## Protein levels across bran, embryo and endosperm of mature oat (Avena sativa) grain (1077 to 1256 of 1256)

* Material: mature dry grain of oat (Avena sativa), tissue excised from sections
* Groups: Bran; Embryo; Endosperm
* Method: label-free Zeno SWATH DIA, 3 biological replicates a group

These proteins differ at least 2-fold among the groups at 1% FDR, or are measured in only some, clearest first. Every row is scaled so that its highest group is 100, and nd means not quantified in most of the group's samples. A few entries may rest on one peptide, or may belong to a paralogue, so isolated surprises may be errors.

Gene	Description	Organism	Bran	Embryo	Endosperm
GC6	Golgin candidate 6	Arabidopsis thaliana	70	45	100
RE	Protein RETICULATA, chloroplastic	Arabidopsis thaliana	64	44	100
At5g13980	Probable alpha-mannosidase At5g13980	Arabidopsis thaliana	75	100	42
PUR2	Phosphoribosylamine--glycine ligase, chloroplastic	Arabidopsis thaliana	61	42	100
Os01g0158000	Importin subunit alpha-2	Oryza sativa	35	100	nd
Sb01g020160	Inosine triphosphate pyrophosphatase	Sorghum bicolor	60	46	100
ZBP14	14 kDa zinc-binding protein	Zea mays	42	55	100
RBL15	Rhomboid-like protein 15	Arabidopsis thaliana	100	36	75
RE2	Retrovirus-related Pol polyprotein from transposon RE2	Arabidopsis thaliana	55	41	100
MPPbeta	Probable mitochondrial-processing peptidase subunit beta, mitochondrial	Arabidopsis thaliana	70	100	50
PDIL1-5	Protein disulfide isomerase-like 1-5	Oryza sativa	68	100	34
At3g18410	NADH dehydrogenase [ubiquinone] 1 beta subcomplex subunit 10-B	Arabidopsis thaliana	38	100	38
PGKH	Phosphoglycerate kinase, chloroplastic	Triticum aestivum	44	100	67
Os05g0155601	Importin subunit alpha-1b	Oryza sativa	65	45	100
ergic3	Endoplasmic reticulum-Golgi intermediate compartment protein 3	Danio rerio	100	41	81
PRP31	U4/U6 small nuclear ribonucleoprotein Prp31 homolog	Arabidopsis thaliana	60	100	42
Os08g0159900	DEAD-box ATP-dependent RNA helicase 42	Oryza sativa	100	81	35
GYRA	Probable DNA gyrase subunit A, chloroplastic/mitochondrial	Oryza sativa	39	100	41
FUM1	Fumarate hydratase 1, mitochondrial	Arabidopsis thaliana	100	80	46
UGD3	UDP-glucose 6-dehydrogenase 3	Oryza sativa	79	100	47
MTACP2	Acyl carrier protein 2, mitochondrial	Arabidopsis thaliana	45	100	nd
TUFA	Elongation factor Tu, chloroplastic	Glycine max	35	100	36
AVPL2	Pyrophosphate-energized membrane proton pump 3	Arabidopsis thaliana	100	44	81
XRN3	5'-3' exoribonuclease 3	Arabidopsis thaliana	58	100	35
dnaJ	Chaperone protein DnaJ	Maricaulis maris	40	100	nd
CSE	Caffeoylshikimate esterase	Arabidopsis thaliana	38	100	55
FLA2	Fasciclin-like arabinogalactan protein 2	Arabidopsis thaliana	46	100	nd
VPA0103	Macro domain-containing protein VPA0103	Vibrio parahaemolyticus	47	48	100
AVESA.00001b.r3.5Dg0001289	uncharacterized		48	100	nd
Rpp25l	Ribonuclease P protein subunit p25-like protein	Mus musculus	85	100	39
FAHD2	Oxaloacetate tautomerase FAHD2, mitochondrial	Oryza sativa	100	46	72
CAD1	MACPF domain-containing protein CAD1	Arabidopsis thaliana	77	36	100
WAV2	Alpha/beta hydrolase domain-containing protein WAV2	Arabidopsis thaliana	66	42	100
Os05g0125500	Isovaleryl-CoA dehydrogenase, mitochondrial	Oryza sativa	100	91	49
CYP74A2	Allene oxide synthase 2	Oryza sativa	100	40	nd
PDR2	Probable manganese-transporting ATPase PDR2	Arabidopsis thaliana	62	46	100
COX5B-1	Cytochrome c oxidase subunit 5b-1, mitochondrial	Arabidopsis thaliana	91	100	46
RIDA	Reactive Intermediate Deaminase A, chloroplastic	Arabidopsis thaliana	100	49	72
BRO1	Vacuolar-sorting protein BRO1	Arabidopsis thaliana	77	49	100
GSVIVT00026920001	Probable polygalacturonase	Vitis vinifera	100	49	81
At1g06900	Nardilysin-like	Arabidopsis thaliana	67	44	100
PYD3	Beta-ureidopropionase	Arabidopsis thaliana	85	43	100
HS1	Stress-response A/B barrel domain-containing protein HS1	Arabidopsis thaliana	64	100	43
3BETAHSD/D2	3beta-hydroxysteroid-dehydrogenase/decarboxylase isoform 2	Arabidopsis thaliana	47	42	100
PABN3	Polyadenylate-binding protein 3	Arabidopsis thaliana	41	100	43
EDA2	Probable serine protease EDA2	Arabidopsis thaliana	100	75	38
AVESA.00001b.r3.2Dg0003566	uncharacterized		44	100	38
H2B.2	Histone H2B.2	Oryza sativa	97	100	38
RUBA	RuBisCO large subunit-binding protein subunit alpha, chloroplastic	Triticum aestivum	37	61	100
SH3P3	SH3 domain-containing protein 3	Arabidopsis thaliana	40	99	100
Os03g0708100	Phytanoyl-CoA dioxygenase 1	Oryza sativa	49	61	100
At4g02820	Pentatricopeptide repeat-containing protein At4g02820, mitochondrial	Arabidopsis thaliana	38	nd	100
CML13	Probable calcium-binding protein CML13	Oryza sativa	80	48	100
PP2A4	Serine/threonine-protein phosphatase PP2A-4 catalytic subunit	Oryza sativa	37	100	90
At2g30660	Probable 3-hydroxyisobutyryl-CoA hydrolase 3	Arabidopsis thaliana	88	100	38
H2A2	Histone H2A.2.1	Triticum aestivum	100	94	38
AVESA.00001b.r3.6Cg0000234	uncharacterized		100	26	nd
nmd3	60S ribosomal export protein NMD3	Dictyostelium discoideum	62	100	41
AVESA.00001b.r3.4Dg0001909	uncharacterized		48	100	85
NAD9	NADH dehydrogenase [ubiquinone] iron-sulfur protein 3	Oryza sativa	71	100	47
GPAT9	Glycerol-3-phosphate acyltransferase 9	Arabidopsis thaliana	82	43	100
MINPP1	Multiple inositol polyphosphate phosphatase 1	Gallus gallus	67	100	47
VPS2.1	Vacuolar protein sorting-associated protein 2 homolog 1	Arabidopsis thaliana	100	75	40
Os12g0285500	Probable Ufm1-specific protease	Oryza sativa	62	39	100
NAA15	N-terminal acetyltransferase A complex auxiliary subunit NAA15	Arabidopsis thaliana	60	100	46
Os07g0689300	Lon protease homolog, mitochondrial	Oryza sativa	92	100	48
KPYA	Pyruvate kinase isozyme A, chloroplastic	Ricinus communis	88	47	100
Os06g0652400	Probable GDP-L-fucose synthase 1	Oryza sativa	62	100	46
B0616E02-H0507E05.7	Arginase 1, mitochondrial	Oryza sativa	72	100	47
prp39	Pre-mRNA-processing factor 39	Schizosaccharomyces pombe	47	100	47
TUBB4	Tubulin beta-4 chain	Eleusine indica	42	100	57
Sbds	Ribosome maturation protein SBDS	Mus musculus	47	100	69
AVESA.00001b.r3.5Ag0003279	uncharacterized		38	100	nd
MVD2	Diphosphomevalonate decarboxylase MVD2, peroxisomal	Arabidopsis thaliana	46	100	62
BOP1	Ribosome biogenesis protein BOP1 homolog	Oryza sativa	40	100	nd
Rcc2	Protein RCC2	Mus musculus	56	100	48
AHASS2	Acetolactate synthase small subunit 2, chloroplastic	Arabidopsis thaliana	100	59	43
emg-1	Ribosomal RNA small subunit methyltransferase nep-1	Caenorhabditis elegans	45	100	nd
Cacybp	Calcyclin-binding protein	Rattus norvegicus	54	100	44
SSU1	3-isopropylmalate dehydratase small subunit 1	Arabidopsis thaliana	72	49	100
RHM1	Trifunctional UDP-glucose 4,6-dehydratase/UDP-4-keto-6-deoxy-D-glucose 3,5-epimerase/UDP-4-keto-L-rhamnose-reductase RHM1	Arabidopsis thaliana	58	100	46
VLN5	Villin-5	Oryza sativa	69	48	100
SEC10	Exocyst complex component 5	Oryza sativa	67	48	100
caz	RNA-binding protein cabeza	Drosophila melanogaster	86	100	40
Nt5c2	Cytosolic purine 5'-nucleotidase	Mus musculus	65	100	45
RNU1	U1 small nuclear ribonucleoprotein 70 kDa	Arabidopsis thaliana	42	100	nd
SUMO1	Small ubiquitin-related modifier 1	Oryza sativa	44	100	90
tm-1	ToMV susceptible protein tm-1(GCR26)	Solanum lycopersicum	77	100	46
At2g33840	Tyrosine--tRNA ligase 1, cytoplasmic	Arabidopsis thaliana	48	85	100
At2g30000	PHD finger-like domain-containing protein 5A	Arabidopsis thaliana	46	100	nd
AVESA.00001b.r3.1Ag0001338	uncharacterized		56	40	100
MNS1	Mannosyl-oligosaccharide 1,2-alpha-mannosidase MNS1	Arabidopsis thaliana	99	42	100
TIM50	Mitochondrial import inner membrane translocase subunit TIM50	Arabidopsis thaliana	53	100	44
COG6	Conserved oligomeric Golgi complex subunit 6	Arabidopsis thaliana	83	46	100
AGO4B	Protein argonaute 4B	Oryza sativa	45	100	53
XI-K	Myosin-17	Arabidopsis thaliana	100	44	92
MIMI_L728	Uncharacterized protein L728	Acanthamoeba polyphaga mimivirus	58	100	46
RAD23C	Ubiquitin receptor RAD23c	Arabidopsis thaliana	83	100	45
UGT88F3	UDP-glycosyltransferase 88F3	Pyrus communis	73	39	100
At3g53970	Probable proteasome inhibitor	Arabidopsis thaliana	63	100	43
UGT80A2	Sterol 3-beta-glucosyltransferase UGT80A2	Arabidopsis thaliana	48	100	63
FYPP3	Phytochrome-associated serine/threonine-protein phosphatase 3	Arabidopsis thaliana	51	43	100
UMPS1	Uridine 5'-monophosphate synthase	Oryza sativa	48	100	52
Ergic3	Endoplasmic reticulum-Golgi intermediate compartment protein 3	Mus musculus	77	46	100
HATB	Probable histone acetyltransferase type B catalytic subunit	Oryza sativa	nd	100	40
dnajc2	DnaJ homolog subfamily C member 2	Danio rerio	53	100	41
Os07g0607800	Acidic leucine-rich nuclear phosphoprotein 32-related protein 1	Oryza sativa	46	100	nd
LARP6B	La-related protein 6B	Arabidopsis thaliana	83	100	44
bipA	Large ribosomal subunit assembly factor BipA	Bacillus subtilis	49	100	nd
PAP20	Probable purple acid phosphatase 20	Arabidopsis thaliana	43	100	nd
Os11g0197600	B3 domain-containing protein Os11g0197600	Oryza sativa	nd	100	45
At3g16190	Probable inactive nicotinamidase At3g16190	Arabidopsis thaliana	100	46	79
SNRPB	Small nuclear ribonucleoprotein-associated protein B'	Gallus gallus	46	100	59
EXPA7	Expansin-A7	Oryza sativa	75	100	42
AVESA.00001b.r3.7Cg0001100	uncharacterized		100	73	42
S6PDH	NADP-dependent D-sorbitol-6-phosphate dehydrogenase	Malus domestica	57	100	45
DRP3A	Dynamin-related protein 3A	Arabidopsis thaliana	89	100	44
At2g45640	Histone deacetylase complex subunit SAP18	Arabidopsis thaliana	51	100	47
At1g74320	Probable choline kinase 2	Arabidopsis thaliana	62	44	100
MPC1	Mitochondrial pyruvate carrier 1	Arabidopsis thaliana	49	100	nd
Os01g0549400	DEAD-box ATP-dependent RNA helicase 40	Oryza sativa	66	100	46
U2AF65A	Splicing factor U2af large subunit A	Oryza sativa	56	100	45
Tsr1	Pre-rRNA-processing protein TSR1 homolog	Mus musculus	45	100	nd
yqjG	Glutathionyl-hydroquinone reductase YqjG	Escherichia coli	46	100	57
TUFA	Elongation factor Tu, mitochondrial	Arabidopsis thaliana	67	100	45
AMC4	Metacaspase-4	Arabidopsis thaliana	47	100	nd
BGLU31	Beta-glucosidase 31	Oryza sativa	100	37	nd
NBP35	Cytosolic Fe-S cluster assembly factor NBP35	Arabidopsis thaliana	83	100	43
polr1c	DNA-directed RNA polymerases I and III subunit rpac1	Dictyostelium discoideum	42	100	49
AMSH2	AMSH-like ubiquitin thioesterase 2	Arabidopsis thaliana	52	48	100
Os12g0429200	Beta-galactosidase 15	Oryza sativa	54	100	nd
NMCP1A	Nuclear matrix constituent protein 1a	Oryza sativa	52	100	43
CYTB5-E	Cytochrome b5 isoform E	Arabidopsis thaliana	98	49	100
THO5B	THO complex subunit 5B	Arabidopsis thaliana	45	100	nd
Os06g0265000	Asparagine synthetase [glutamine-hydrolyzing] 2	Oryza sativa	71	50	100
VAC14	Protein VAC14 homolog	Arabidopsis thaliana	82	49	100
RRP41	Exosome complex component RRP41 homolog	Arabidopsis thaliana	44	100	65
PIP	Proline iminopeptidase	Arabidopsis thaliana	100	45	93
ERDJ3B	DnaJ protein ERDJ3B	Oryza sativa	88	45	100
URH2	Probable uridine nucleosidase 2	Arabidopsis thaliana	86	49	100
At5g61370	Pentatricopeptide repeat-containing protein At5g61370, mitochondrial	Arabidopsis thaliana	47	100	99
ASA2	Anthranilate synthase alpha subunit 2, chloroplastic	Oryza sativa	98	100	46
PEX7	Peroxisome biogenesis protein 7	Arabidopsis thaliana	88	49	100
H41	Histone H4 variant TH011	Triticum aestivum	76	100	46
SR45A	Serine/arginine-rich splicing factor SR45a	Arabidopsis thaliana	48	100	59
DGD2	Digalactosyldiacylglycerol synthase 2, chloroplastic	Glycine max	49	nd	100
GDH1	Glutamate dehydrogenase 1, mitochondrial	Oryza sativa	71	48	100
OsI_19996	PHD finger protein ALFIN-LIKE 5	Oryza sativa	50	100	47
FLBR	Leghemoglobin reductase	Vigna unguiculata	74	100	50
TOP1A	DNA topoisomerase 1 alpha	Arabidopsis thaliana	63	100	46
At3g07680	Transmembrane emp24 domain-containing protein p24beta2	Arabidopsis thaliana	100	49	100
PREP1	Presequence protease 1, chloroplastic/mitochondrial	Arabidopsis thaliana	61	100	47
ALG11	GDP-Man:Man(3)GlcNAc(2)-PP-Dol alpha-1,2-mannosyltransferase	Arabidopsis thaliana	100	49	85
FLA11	Fasciclin-like arabinogalactan protein 11	Arabidopsis thaliana	100	48	nd
Os03g0268000	Serine/threonine-protein phosphatase PP1	Oryza sativa	67	49	100
At2g04570	GDSL esterase/lipase At2g04570	Arabidopsis thaliana	66	100	nd
CAT2	Catalase isozyme 2	Hordeum vulgare	100	77	nd
AVESA.00001b.r3.5Ag0000457	uncharacterized		77	100	nd
AVESA.00001b.r3.7Dg0000937	uncharacterized		71	100	nd
GER8	Germin-like protein 1-3	Oryza sativa	100	70	nd
AVESA.00001b.r3.7Ag0000402	uncharacterized		82	100	nd
AVESA.00001b.r3.5Ag0001257	uncharacterized		nd	100	nd
SPE1	Arginine decarboxylase	Avena sativa	100	nd	nd
PIP1-2	Probable aquaporin PIP1-2	Oryza sativa	nd	100	nd
OsI_35671	PHD finger protein ALFIN-LIKE 8	Oryza sativa	nd	100	nd
CEBIP	Chitin elicitor-binding protein	Oryza sativa	nd	100	nd
AVESA.00001b.r3.6Ag0001551	uncharacterized		nd	100	nd
AHL10	AT-hook motif nuclear-localized protein 10	Arabidopsis thaliana	nd	100	nd
RPL12-1/RPL12-2	Large ribosomal subunit protein bL12cz	Secale cereale	nd	100	nd
EXPA5	Expansin-A5	Oryza sativa	nd	100	nd
AVESA.00001b.r3.2Ag0001093	uncharacterized		nd	100	nd
CAD8B	Probable cinnamyl alcohol dehydrogenase 8B	Oryza sativa	nd	100	nd
CSLD1/CSLD2	Cellulose synthase-like protein D1	Oryza sativa	nd	nd	100
AVESA.00001b.r3.4Dg0001590	uncharacterized		nd	100	nd
GLN1-2/GLN1-3	Glutamine synthetase cytosolic isozyme 1-2	Oryza sativa	100	nd	nd
At1g71250	GDSL esterase/lipase At1g71250	Arabidopsis thaliana	nd	100	nd
nep1	Aspartic proteinase nepenthesin-1	Nepenthes gracilis	100	nd	nd
CAD8A	Probable cinnamyl alcohol dehydrogenase 8A	Oryza sativa	nd	100	nd
AVESA.00001b.r3.2Dg0003652	uncharacterized		nd	100	nd
AVESA.00001b.r3.6Dg0001240	uncharacterized		nd	100	nd